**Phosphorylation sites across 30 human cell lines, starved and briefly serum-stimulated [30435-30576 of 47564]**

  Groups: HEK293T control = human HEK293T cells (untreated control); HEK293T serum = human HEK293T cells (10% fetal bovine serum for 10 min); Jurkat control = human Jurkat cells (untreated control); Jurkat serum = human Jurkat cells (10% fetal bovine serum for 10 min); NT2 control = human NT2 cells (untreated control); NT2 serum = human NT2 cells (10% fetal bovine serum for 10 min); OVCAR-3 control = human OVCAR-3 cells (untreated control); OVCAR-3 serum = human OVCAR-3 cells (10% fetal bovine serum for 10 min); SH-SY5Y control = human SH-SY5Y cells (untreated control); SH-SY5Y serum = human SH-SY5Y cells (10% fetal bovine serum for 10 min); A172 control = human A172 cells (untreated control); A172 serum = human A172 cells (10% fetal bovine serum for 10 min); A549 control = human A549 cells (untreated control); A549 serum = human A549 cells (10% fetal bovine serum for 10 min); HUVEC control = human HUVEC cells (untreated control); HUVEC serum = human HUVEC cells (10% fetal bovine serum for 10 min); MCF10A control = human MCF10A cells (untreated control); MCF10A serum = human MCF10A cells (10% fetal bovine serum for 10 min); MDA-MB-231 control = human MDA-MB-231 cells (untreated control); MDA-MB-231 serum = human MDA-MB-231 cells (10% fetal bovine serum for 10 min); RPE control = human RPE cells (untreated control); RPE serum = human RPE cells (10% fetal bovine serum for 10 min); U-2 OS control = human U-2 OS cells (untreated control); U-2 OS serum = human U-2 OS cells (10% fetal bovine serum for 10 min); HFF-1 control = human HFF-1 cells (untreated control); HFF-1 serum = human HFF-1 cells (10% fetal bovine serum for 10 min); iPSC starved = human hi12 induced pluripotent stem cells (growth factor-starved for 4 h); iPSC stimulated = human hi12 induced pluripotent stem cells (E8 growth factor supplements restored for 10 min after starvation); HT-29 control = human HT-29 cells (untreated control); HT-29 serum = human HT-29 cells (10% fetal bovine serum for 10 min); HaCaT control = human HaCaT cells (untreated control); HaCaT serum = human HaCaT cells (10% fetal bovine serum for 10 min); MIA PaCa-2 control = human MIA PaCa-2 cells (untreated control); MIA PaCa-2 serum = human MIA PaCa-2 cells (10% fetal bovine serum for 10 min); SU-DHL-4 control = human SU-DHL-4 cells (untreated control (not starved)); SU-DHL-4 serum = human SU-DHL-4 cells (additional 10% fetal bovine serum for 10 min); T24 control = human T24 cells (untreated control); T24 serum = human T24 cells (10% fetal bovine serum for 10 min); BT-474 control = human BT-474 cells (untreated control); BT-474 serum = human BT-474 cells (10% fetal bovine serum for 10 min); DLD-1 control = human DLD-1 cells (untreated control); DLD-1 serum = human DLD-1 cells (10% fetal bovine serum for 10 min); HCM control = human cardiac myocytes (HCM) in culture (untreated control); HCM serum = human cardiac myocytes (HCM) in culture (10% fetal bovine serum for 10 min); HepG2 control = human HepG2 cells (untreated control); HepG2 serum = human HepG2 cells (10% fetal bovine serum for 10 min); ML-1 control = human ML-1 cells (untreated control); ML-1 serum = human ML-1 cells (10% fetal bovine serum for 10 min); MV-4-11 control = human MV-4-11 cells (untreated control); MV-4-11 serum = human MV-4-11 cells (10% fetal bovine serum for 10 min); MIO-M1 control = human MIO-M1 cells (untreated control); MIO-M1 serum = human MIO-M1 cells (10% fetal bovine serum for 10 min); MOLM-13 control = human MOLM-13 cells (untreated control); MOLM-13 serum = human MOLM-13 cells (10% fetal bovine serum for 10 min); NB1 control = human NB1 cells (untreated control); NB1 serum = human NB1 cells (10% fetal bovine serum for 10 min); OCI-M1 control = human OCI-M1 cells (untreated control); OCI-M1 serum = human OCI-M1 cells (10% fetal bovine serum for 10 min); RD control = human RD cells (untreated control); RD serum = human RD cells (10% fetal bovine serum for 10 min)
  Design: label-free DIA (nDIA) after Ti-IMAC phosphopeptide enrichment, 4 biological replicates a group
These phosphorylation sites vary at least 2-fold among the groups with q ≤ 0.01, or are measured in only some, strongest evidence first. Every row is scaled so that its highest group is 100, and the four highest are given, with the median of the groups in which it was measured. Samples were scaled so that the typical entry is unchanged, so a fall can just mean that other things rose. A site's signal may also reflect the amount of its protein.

gene	site	accession	protein_name	levels
GRK5	S590	P34947	G protein-coupled receptor kinase 5	HCM serum (100), HCM control (67), ML-1 serum (34), ML-1 control (30), median of 8 (27)
PNP	S289	P00491	Purine nucleoside phosphorylase	OCI-M1 control (100), OCI-M1 serum (95), MOLM-13 serum (82), Jurkat serum (80), median of 48 (26)
ARHGAP21	S743	Q5T5U3	Rho GTPase-activating protein 21	HCM control (100), HFF-1 control (72), HUVEC control (63), MIO-M1 control (55), median of 12 (28)
SHD	T339	Q96IW2	SH2 domain-containing adapter protein D	NB1 control (100), SH-SY5Y serum (97), SH-SY5Y control (78), NB1 serum (73), median of 6 (73)
CHD3	S1525	Q12873	Chromodomain-helicase-DNA-binding protein 3	RPE control (100), SH-SY5Y serum (74), A172 control (70), RD control (58), median of 42 (25)
EEF1G	S179	P26641	Elongation factor 1-gamma	HaCaT serum (100), RD control (91), MIA PaCa-2 control (56), MIA PaCa-2 serum (47), median of 10 (45)
POTEF	Y791	A5A3E0	POTE ankyrin domain family member F	SU-DHL-4 control (100), SU-DHL-4 serum (83), OCI-M1 serum (59), MV-4-11 serum (57), median of 20 (23)
COBL	Y867	O75128	Protein cordon-bleu	RD serum (100), RD control (53), NT2 serum (24), NT2 control (11), median of 6 (11)
ROBO4	S598	Q8WZ75	Roundabout homolog 4	HUVEC control (100), HUVEC serum (99), MDA-MB-231 control (10), MDA-MB-231 serum (4)
CYP51A1	S439	Q16850	Lanosterol 14-alpha demethylase	OCI-M1 serum (100), OCI-M1 control (99), HepG2 serum (14), HepG2 control (13), median of 6 (13)
NUFIP2	S404	Q7Z417	FMR1-interacting protein NUFIP2	iPSC starved (100), iPSC stimulated (97), OVCAR-3 control (71), ML-1 serum (62), median of 16 (25)
ZC3H13	S211	Q5T200	Zinc finger CCCH domain-containing protein 13	Jurkat control (100), HaCaT serum (98), Jurkat serum (74), HaCaT control (66), median of 8 (46)
SNAPIN	S10	O95295	SNARE-associated protein Snapin	SH-SY5Y control (100), SH-SY5Y serum (35), SU-DHL-4 serum (31), SU-DHL-4 control (27), median of 26 (9)
KMT5C	S439	Q86Y97	Histone-lysine N-methyltransferase KMT5C	BT-474 control (100), MOLM-13 control (98), BT-474 serum (89), MOLM-13 serum (74), median of 18 (14)
NAV2	S1236	Q8IVL1	Neuron navigator 2	NT2 control (100), HepG2 control (69), RD control (68), NT2 serum (66), median of 12 (53)
SON	S1782	P18583	Protein SON	MV-4-11 control (100), U-2 OS serum (96), OVCAR-3 serum (90), iPSC stimulated (90), median of 32 (18)
PSD4	S109	Q8NDX1	PH and SEC7 domain-containing protein 4	Jurkat serum (100), Jurkat control (79), MOLM-13 serum (5), MOLM-13 control (5), median of 6 (5)
SYN3	S541	O14994	Synapsin-3	MCF10A serum (100), HEK293T serum (100), HEK293T control (38), HepG2 control (30), median of 10 (13)
AHR	S52	P35869	Aryl hydrocarbon receptor	HCM serum (100), HCM control (94), ML-1 control (15), ML-1 serum (6), median of 12 (5)
CD44	T730	P16070	CD44 antigen	MIO-M1 serum (100), MIO-M1 control (43), MDA-MB-231 serum (36), MDA-MB-231 control (26), median of 12 (12)
EIF2AK4	S205	Q9P2K8	eIF-2-alpha kinase GCN2	A172 serum (100), ML-1 serum (46), ML-1 control (45), iPSC starved (18), median of 14 (9)
FMNL2	S205	Q96PY5	Formin-like protein 2	ML-1 serum (100), NB1 serum (56), MDA-MB-231 serum (39), NB1 control (38), median of 8 (31)
ZC3H18	S685	Q86VM9	Zinc finger CCCH domain-containing protein 18	MOLM-13 control (100), MOLM-13 serum (89), NT2 control (77), iPSC starved (72), median of 22 (30)
ARHGEF18	S131	Q6ZSZ5	Rho guanine nucleotide exchange factor 18	MV-4-11 control (100), SU-DHL-4 control (86), MV-4-11 serum (82), SU-DHL-4 serum (69), median of 8 (63)
GPATCH1	S915	Q9BRR8	G patch domain-containing protein 1	U-2 OS control (100), U-2 OS serum (<1)
TRIP10	S375	Q15642	Cdc42-interacting protein 4	OVCAR-3 control (100), OVCAR-3 serum (65), HFF-1 serum (49), ML-1 control (40), median of 10 (38)
EIF3I	S259	Q13347	Eukaryotic translation initiation factor 3 subunit I	ML-1 control (100), ML-1 serum (95), MIO-M1 serum (90), SH-SY5Y serum (71), median of 18 (18)
TAGLN	Y193	Q01995	Transgelin	HCM serum (100), HCM control (64), HFF-1 serum (63), HFF-1 control (28), median of 12 (12)
CASKIN2	S883	Q8WXE0	Caskin-2	Jurkat serum (100), Jurkat control (99), iPSC stimulated (61), iPSC starved (41), median of 6 (41)
PHRF1	S864	Q9P1Y6	PHD and RING finger domain-containing protein 1	T24 serum (100), HaCaT serum (86), OVCAR-3 serum (62), HT-29 serum (62), median of 8 (57)
NDE1	T243	Q9NXR1	Nuclear distribution protein nudE homolog 1	MIO-M1 control (100), MV-4-11 control (72), OCI-M1 control (58), OCI-M1 serum (57), median of 20 (21)
EMSY	S168	Q7Z589	BRCA2-interacting transcriptional repressor EMSY	NT2 control (100), A549 control (100), HepG2 control (99), HCM control (96), median of 60 (65)
SLC6A15	S683	Q9H2J7	Sodium-dependent neutral amino acid transporter B(0)AT2	HEK293T control (100), HEK293T serum (88), MCF10A serum (15), MCF10A control (14), median of 12 (7)
GPRIN1	T367	Q7Z2K8	G protein-regulated inducer of neurite outgrowth 1	MCF10A serum (100), A172 control (39), MV-4-11 serum (37), iPSC starved (31), median of 12 (19)
TNIK	S620	Q9UKE5	TRAF2 and NCK-interacting protein kinase	HT-29 control (100), HT-29 serum (99), HCM serum (38), HCM control (35), median of 10 (12)
FMN2	S240	Q9NZ56	Formin-2	HFF-1 serum (100), RPE serum (28), HFF-1 control (22), NB1 control (20), median of 6 (20)
GREB1	S320	Q4ZG55	Protein GREB1	BT-474 serum (100), HepG2 control (97), HepG2 serum (94), BT-474 control (54), median of 6 (54)
HCLS1	T272	P14317	Hematopoietic lineage cell-specific protein	Jurkat control (100), Jurkat serum (97), SU-DHL-4 control (85), OCI-M1 control (44), median of 6 (44)
NRG1	S598	Q02297	Pro-neuregulin-1, membrane-bound isoform	A549 control (100), A549 serum (79), A172 serum (33), A172 control (31), median of 8 (24)
CNKSR2	S732	Q8WXI2	Connector enhancer of kinase suppressor of ras 2	MIO-M1 serum (100), A549 serum (68), NB1 serum (66), iPSC stimulated (59), median of 14 (12)
GPN1	S301	Q9HCN4	GPN-loop GTPase 1	MCF10A serum (100), DLD-1 serum (41), OVCAR-3 serum (26), HEK293T control (10), median of 16 (6)
ITGB4	Y1510	P16144	Integrin beta-4	MCF10A serum (100), MCF10A control (80), BT-474 serum (3), RPE serum (2), median of 6 (2)
TIAM2	S201	Q8IVF5	Rho guanine nucleotide exchange factor TIAM2	U-2 OS control (100), U-2 OS serum (86), A172 control (64), SH-SY5Y serum (62), median of 26 (39)
PLD1	S519 and/or S522	Q13393	Phospholipase D1	HepG2 control (100), A549 control (40), HepG2 serum (40), A172 control (30), median of 14 (17)
ADAM17	S747	P78536	Disintegrin and metalloproteinase domain-containing protein 17	HCM serum (100), HUVEC serum (57), HFF-1 serum (46), RPE serum (40), median of 16 (15)
KMT2D	S4738	O14686	Histone-lysine N-methyltransferase 2D	SU-DHL-4 control (100), HT-29 control (89), HepG2 control (88), HEK293T control (87), median of 60 (57)
RFX3	S616	P48380	Transcription factor RFX3	MV-4-11 control (100), Jurkat control (90), HEK293T control (88), MV-4-11 serum (76), median of 12 (48)
TANC2	S5	Q9HCD6	Protein TANC2	OVCAR-3 control (100), OVCAR-3 serum (50), ML-1 control (35), A549 control (32), median of 14 (20)
EPHA1	S908	P21709	Ephrin type-A receptor 1	OVCAR-3 serum (100), MCF10A serum (94), NT2 serum (73), NT2 control (38), median of 14 (15)
MYCBP2	S3460	O75592	E3 ubiquitin-protein ligase MYCBP2	Jurkat control (100), MOLM-13 serum (89), MOLM-13 control (85), OCI-M1 control (76), median of 8 (64)
NUP43	S299	Q8NFH3	Nucleoporin Nup43	HEK293T serum (100), HEK293T control (93), iPSC starved (78), NT2 control (73), median of 22 (26)
KMT2A	S938	Q03164	Histone-lysine N-methyltransferase 2A	ML-1 serum (100), ML-1 control (<1)
JUN	T91	P05412	Transcription factor Jun	U-2 OS serum (100), HepG2 control (41), HepG2 serum (32), U-2 OS control (26), median of 8 (9)
ADAM9	Y769	Q13443	Disintegrin and metalloproteinase domain-containing protein 9	HUVEC control (100), HUVEC serum (66), OVCAR-3 serum (45), A549 control (41), median of 14 (17)
BRD9	S482	Q9H8M2	Bromodomain-containing protein 9	MV-4-11 control (100), MV-4-11 serum (75), Jurkat control (66), HaCaT serum (9), median of 6 (9)
TLCD2	S235	A6NGC4	TLC domain-containing protein 2	HaCaT serum (100), HaCaT control (95), HT-29 control (77), U-2 OS control (72), median of 16 (31)
STAG3	S93	Q9UJ98	Cohesin subunit SA-3	MV-4-11 control (100), MV-4-11 serum (75), A172 control (1), A172 serum (1)
SMARCAD1	S57	Q9H4L7	SWI/SNF-related matrix-associated actin-dependent regulator of chromatin subfamily A containing DEAD/H box 1	Jurkat control (100), NT2 control (16), SU-DHL-4 serum (16), HEK293T control (7), median of 8 (3)
MAP4	S432	P27816	Microtubule-associated protein 4	iPSC stimulated (100), iPSC starved (76), U-2 OS serum (54), RPE control (54), median of 10 (34)
ARID5B	Y710	Q14865	AT-rich interactive domain-containing protein 5B	OVCAR-3 control (100), MCF10A serum (64), OVCAR-3 serum (60), T24 control (34), median of 16 (11)
RHOV	S25	Q96L33	Rho-related GTP-binding protein RhoV	HaCaT serum (100), HaCaT control (76), MCF10A control (39), MCF10A serum (15), median of 8 (5)
RBSN	S233	Q9H1K0	Rabenosyn-5	NB1 serum (100), NB1 control (55), A172 control (25), A172 serum (14), median of 8 (8)
MIA3	S1744	Q5JRA6	Transport and Golgi organization protein 1 homolog	BT-474 serum (100), BT-474 control (64), RD control (59), RD serum (<1)
TGIF1	T364	Q15583	Homeobox protein TGIF1	iPSC stimulated (100), MIA PaCa-2 control (66), A549 serum (54), MIA PaCa-2 serum (43), median of 12 (31)
ZBTB7B	S480	O15156	Zinc finger and BTB domain-containing protein 7B	MCF10A serum (100), MCF10A control (86), BT-474 serum (49), BT-474 control (39), median of 20 (11)
GIGYF2	S189	Q6Y7W6	GRB10-interacting GYF protein 2	iPSC stimulated (100), iPSC starved (85), OVCAR-3 control (69), NT2 control (55), median of 30 (31)
PPP1R9A	S291	Q9ULJ8	Neurabin-1	ML-1 serum (100), ML-1 control (47), HT-29 control (37), HT-29 serum (35), median of 16 (15)
NOP14	S313	P78316	Nucleolar protein 14	MOLM-13 serum (100), Jurkat serum (100), MOLM-13 control (73), Jurkat control (70), median of 14 (24)
PIK3R5	S442	Q8WYR1	Phosphoinositide 3-kinase regulatory subunit 5	MV-4-11 control (100), MV-4-11 serum (91), MOLM-13 serum (9), MOLM-13 control (<1)
SFPQ	Y488	P23246	Splicing factor, proline- and glutamine-rich	MV-4-11 serum (100), SU-DHL-4 serum (98), MV-4-11 control (85), SU-DHL-4 control (75), median of 10 (25)
RTKN	S241	Q9BST9	Rhotekin	MDA-MB-231 serum (100), iPSC starved (94), OVCAR-3 serum (89), HT-29 control (86), median of 14 (57)
COPG1	T594	Q9Y678	Coatomer subunit gamma-1	T24 control (100), HT-29 control (73), HT-29 serum (65), T24 serum (62), median of 20 (26)
GLI2	S836	P10070	Zinc finger protein GLI2	NB1 serum (100), ML-1 serum (48), MIO-M1 serum (45), NB1 control (43), median of 6 (43)
KANSL1	S268	Q7Z3B3	KAT8 regulatory NSL complex subunit 1	Jurkat control (100), Jurkat serum (98), SU-DHL-4 control (95), MOLM-13 serum (81), median of 60 (33)
HNRNPA2B1	S71	P22626	Heterogeneous nuclear ribonucleoproteins A2/B1	A549 serum (100), HT-29 control (46), OVCAR-3 control (33), A549 control (30), median of 6 (30)
WDFY4	S3123	Q6ZS81	WD repeat- and FYVE domain-containing protein 4	MV-4-11 serum (100), MV-4-11 control (88), SU-DHL-4 control (87), SU-DHL-4 serum (81), median of 8 (46)
COL6A1	S348	P12109	Collagen alpha-1(VI) chain	HCM serum (100), HCM control (44), HFF-1 control (1), HFF-1 serum (<1)
LEF1	S132	Q9UJU2	Lymphoid enhancer-binding factor 1	Jurkat serum (100), Jurkat control (77), DLD-1 serum (2), DLD-1 control (<1)
FASTK	S94	Q14296	Fas-activated serine/threonine kinase	RPE serum (100), A549 control (90), RPE control (79), A549 serum (52), median of 16 (26)
BRSK2	S294	Q8IWQ3	Serine/threonine-protein kinase BRSK2	iPSC stimulated (100), iPSC starved (36), A172 control (25), NT2 serum (23), median of 8 (10)
TOR1AIP1	S186	Q5JTV8	Torsin-1A-interacting protein 1	T24 serum (100), U-2 OS control (67), OVCAR-3 serum (64), ML-1 serum (62), median of 24 (38)
PTK7	S1068	Q13308	Inactive tyrosine-protein kinase 7	HFF-1 serum (100), HFF-1 control (50), HCM control (20), BT-474 control (17), median of 12 (9)
DDX39A	S152	O00148	ATP-dependent RNA helicase DDX39A	SU-DHL-4 control (100), SU-DHL-4 serum (68), OCI-M1 control (43), OCI-M1 serum (41), median of 8 (23)
FGD6	S1299	Q6ZV73	FYVE, RhoGEF and PH domain-containing protein 6	SU-DHL-4 serum (100), SU-DHL-4 control (98), A549 serum (97), iPSC starved (95), median of 12 (32)
SIRT1	S14	Q96EB6	NAD-dependent protein deacetylase sirtuin-1	iPSC starved (100), NT2 control (98), HEK293T control (96), HEK293T serum (94), median of 60 (41)
TLN2	S623	Q9Y4G6	Talin-2	MIO-M1 control (100), MIO-M1 serum (67), SH-SY5Y control (32), A172 control (31), median of 16 (22)
AKAP12	S761	Q02952	A-kinase anchor protein 12	HUVEC serum (100), OVCAR-3 serum (64), ML-1 serum (57), OVCAR-3 control (45), median of 12 (26)
PLEKHA7	T1037	Q6IQ23	Pleckstrin homology domain-containing family A member 7	HepG2 control (100), BT-474 control (66), HepG2 serum (60), A549 control (59), median of 22 (16)
HUWE1	S2377	Q7Z6Z7	E3 ubiquitin-protein ligase HUWE1	A172 serum (100), A172 control (87), OVCAR-3 serum (72), U-2 OS control (61), median of 20 (30)
LRIG1	S970	Q96JA1	Leucine-rich repeats and immunoglobulin-like domains protein 1	OVCAR-3 control (100), OVCAR-3 serum (64), MDA-MB-231 serum (13), SU-DHL-4 serum (9), median of 12 (6)
UBR4	T905	Q5T4S7	E3 ubiquitin-protein ligase UBR4	ML-1 control (100), ML-1 serum (96), SU-DHL-4 serum (90), SU-DHL-4 control (89), median of 24 (44)
BAG6	S1081	P46379	Large proline-rich protein BAG6	iPSC stimulated (100), U-2 OS control (98), NT2 control (92), iPSC starved (91), median of 60 (64)
KRT8	Y286	P05787	Keratin, type II cytoskeletal 8	HT-29 serum (100), HT-29 control (87), A549 control (29), BT-474 control (28), median of 8 (23)
KIAA1671	S1574	Q9BY89	Uncharacterized protein KIAA1671	MCF10A serum (100), RPE serum (42), DLD-1 serum (32), MCF10A control (18), median of 8 (13)
SF3B1	T328	O75533	Splicing factor 3B subunit 1	HEK293T control (100), HT-29 control (97), OCI-M1 control (89), HaCaT serum (86), median of 60 (43)
VIM	S278	P08670	Vimentin	MIA PaCa-2 serum (100), MIA PaCa-2 control (79), Jurkat serum (7), NT2 serum (4), median of 8 (2)
MSANTD4	S10	Q8NCY6	Myb/SANT-like DNA-binding domain-containing protein 4	T24 control (100), SH-SY5Y control (84), T24 serum (68), MIO-M1 serum (56), median of 12 (19)
MAST1	S1286	Q9Y2H9	Microtubule-associated serine/threonine-protein kinase 1	NB1 serum (100), NB1 control (22), SH-SY5Y serum (7), SH-SY5Y control (7), median of 6 (7)
ADCY7	S505	P51828	Adenylate cyclase type 7	MV-4-11 control (100), MV-4-11 serum (75), ML-1 serum (42), ML-1 control (18), median of 14 (4)
BRCA2	Y2826	P51587	Breast cancer type 2 susceptibility protein	DLD-1 serum (100), DLD-1 control (94), MV-4-11 control (63), MV-4-11 serum (56), median of 18 (28)
SIGIRR	S383	Q6IA17	Single Ig IL-1-related receptor	HT-29 serum (100), HT-29 control (99), HaCaT control (69), HaCaT serum (52), median of 8 (29)
PHF20	S248	Q9BVI0	PHD finger protein 20	Jurkat control (100), NT2 control (63), Jurkat serum (55), T24 control (38), median of 18 (14)
SRSF8	S158	Q9BRL6	Serine/arginine-rich splicing factor 8	SU-DHL-4 control (100), Jurkat control (95), SU-DHL-4 serum (86), Jurkat serum (82), median of 38 (24)
ZC3H13	S242	Q5T200	Zinc finger CCCH domain-containing protein 13	HepG2 control (100), HepG2 serum (100), MV-4-11 serum (86), NT2 control (85), median of 60 (66)
COPB2	S787	P35606	Coatomer subunit beta'	MOLM-13 serum (100), MOLM-13 control (86), OCI-M1 serum (41), OCI-M1 control (37), median of 6 (37)
TRIP12	T748	Q14669	E3 ubiquitin-protein ligase TRIP12	HCM control (100), RD serum (69), RD control (68), HCM serum (52), median of 14 (14)
SF1	S267	Q15637	Splicing factor 1	HCM control (100), HCM serum (47), MV-4-11 serum (17), MV-4-11 control (12), median of 8 (9)
SHD	S202	Q96IW2	SH2 domain-containing adapter protein D	NB1 serum (100), NB1 control (96), SH-SY5Y serum (61), SH-SY5Y control (27), median of 6 (27)
TUBA1B	T80	P68363	Tubulin alpha-1B chain	MOLM-13 serum (100), MOLM-13 control (99), OCI-M1 control (77), OCI-M1 serum (72), median of 8 (43)
RRN3	S626	Q9NYV6	RNA polymerase I-specific transcription initiation factor RRN3	OCI-M1 serum (100), OCI-M1 control (58), RD serum (51), BT-474 serum (31), median of 12 (25)
UBR7	S263	Q8N806	Putative E3 ubiquitin-protein ligase UBR7	MV-4-11 control (100), MV-4-11 serum (98), HEK293T serum (15), MCF10A serum (12), median of 12 (4)
TTF2	S460	Q9UNY4	Transcription termination factor 2	U-2 OS control (100), U-2 OS serum (81), Jurkat serum (80), RD serum (72), median of 22 (24)
YTHDF1	Y317	Q9BYJ9	YTH domain-containing family protein 1	U-2 OS control (100), U-2 OS serum (84), iPSC starved (64), iPSC stimulated (57), median of 26 (28)
SHROOM2	S208	Q13796	Protein Shroom2	HUVEC control (100), HUVEC serum (99), ML-1 serum (42), iPSC starved (37), median of 10 (35)
BIRC6	S449	Q9NR09	Dual E2 ubiquitin-conjugating enzyme/E3 ubiquitin-protein ligase BIRC6	RPE serum (100), MIA PaCa-2 serum (98), MIA PaCa-2 control (73), MDA-MB-231 serum (42), median of 6 (42)
UBN2	S941	Q6ZU65	Ubinuclein-2	iPSC stimulated (100), iPSC starved (98), SH-SY5Y control (46), SH-SY5Y serum (41), median of 16 (25)
TAF6L	Y586	Q9Y6J9	TAF6-like RNA polymerase II p300/CBP-associated factor-associated factor 65 kDa subunit 6L	HaCaT serum (100), RPE control (98), T24 control (55), MIA PaCa-2 serum (53), median of 38 (29)
DTD1	S12	Q8TEA8	D-aminoacyl-tRNA deacylase 1	MCF10A serum (100), T24 control (67), SU-DHL-4 control (62), T24 serum (47), median of 22 (12)
TRAK1	S723	Q9UPV9	Trafficking kinesin-binding protein 1	HCM control (100), HCM serum (96), HFF-1 control (92), HepG2 control (85), median of 14 (27)
LSG1	S252	Q9H089	Large subunit GTPase 1 homolog	iPSC stimulated (100), U-2 OS serum (78), OVCAR-3 serum (58), U-2 OS control (51), median of 18 (17)
KLC2	S611	Q9H0B6	Kinesin light chain 2	MCF10A control (100), MCF10A serum (82), MDA-MB-231 serum (78), DLD-1 serum (55), median of 16 (28)
PNISR	S467	Q8TF01	Arginine/serine-rich protein PNISR	NT2 serum (100), iPSC stimulated (87), SH-SY5Y serum (80), NT2 control (70), median of 12 (44)
TAPT1	S523	Q6NXT6	Transmembrane anterior posterior transformation protein 1 homolog	Jurkat serum (100), Jurkat control (87), MOLM-13 control (5), MOLM-13 serum (4)
HNRNPH1	S104	P31943	Heterogeneous nuclear ribonucleoprotein H	MIA PaCa-2 serum (100), MIA PaCa-2 control (86), NT2 control (84), SH-SY5Y control (83), median of 60 (45)
PHACTR4	T349	Q8IZ21	Phosphatase and actin regulator 4	A172 serum (100), MCF10A control (93), A549 control (87), A172 control (83), median of 48 (37)
ZNF532	S409	Q9HCE3	Zinc finger protein 532	iPSC starved (100), iPSC stimulated (96), NT2 control (30), U-2 OS serum (27), median of 8 (25)
NIN	T254	Q8N4C6	Ninein	SU-DHL-4 control (100), SU-DHL-4 serum (95), MV-4-11 serum (74), MOLM-13 control (73), median of 28 (27)
MRPS31	S152	Q92665	Small ribosomal subunit protein mS31	HepG2 serum (100), HepG2 control (91), A549 control (42), T24 control (37), median of 20 (22)
ADD2	Y440	P35612	Beta-adducin	MV-4-11 serum (100), MV-4-11 control (89), SU-DHL-4 serum (21), SU-DHL-4 control (21), median of 6 (21)
HAVCR1	S334	Q96D42	Hepatitis A virus cellular receptor 1	A549 serum (100), A549 control (45), HepG2 serum (<1), HepG2 control (<1)
PEAK1	S878	Q9H792	Inactive tyrosine-protein kinase PEAK1	HUVEC control (100), SH-SY5Y control (96), OVCAR-3 control (74), OVCAR-3 serum (66), median of 12 (48)
DEK	S4	P35659	Protein DEK	SU-DHL-4 control (100), MOLM-13 serum (82), SU-DHL-4 serum (80), HepG2 serum (73), median of 16 (39)
ZC3H13	T354	Q5T200	Zinc finger CCCH domain-containing protein 13	SU-DHL-4 serum (100), MIA PaCa-2 control (97), SU-DHL-4 control (61), HaCaT control (46), median of 22 (13)
KMT2A	T3066	Q03164	Histone-lysine N-methyltransferase 2A	RPE serum (100), MIA PaCa-2 serum (40), HFF-1 serum (9), HFF-1 control (8), median of 8 (6)
CDC42EP3	S124	Q9UKI2	Cdc42 effector protein 3	RPE serum (100), HFF-1 serum (52), RPE control (31), T24 serum (25), median of 16 (9)
KCNK2	S36	O95069	Potassium channel subfamily K member 2	RPE control (100), RPE serum (97), HCM control (20), HCM serum (13), median of 14 (5)
ATF7	T475	P17544	Cyclic AMP-dependent transcription factor ATF-7	BT-474 serum (100), MIO-M1 control (85), MIO-M1 serum (72), SU-DHL-4 serum (71), median of 40 (19)
SORBS2	S235	O94875	Sorbin and SH3 domain-containing protein 2	ML-1 serum (100), HUVEC serum (75), HepG2 control (73), HUVEC control (69), median of 12 (42)
RRM2B	S20	Q7LG56	Ribonucleoside-diphosphate reductase subunit M2 B	SU-DHL-4 serum (100), SU-DHL-4 control (93), T24 serum (7), HEK293T control (<1), median of 6 (<1)
CDC37L1	S86	Q7L3B6	Hsp90 co-chaperone Cdc37-like 1	OVCAR-3 serum (100), OCI-M1 serum (87), DLD-1 serum (22), OCI-M1 control (4), median of 6 (4)
C2orf49	S150	Q9BVC5	Ashwin	HepG2 control (100), ML-1 control (73), NB1 control (71), U-2 OS serum (69), median of 32 (38)
FAM13C	S238	Q8NE31	Protein FAM13C	ML-1 serum (100), NB1 serum (78), NB1 control (23), ML-1 control (16), median of 6 (16)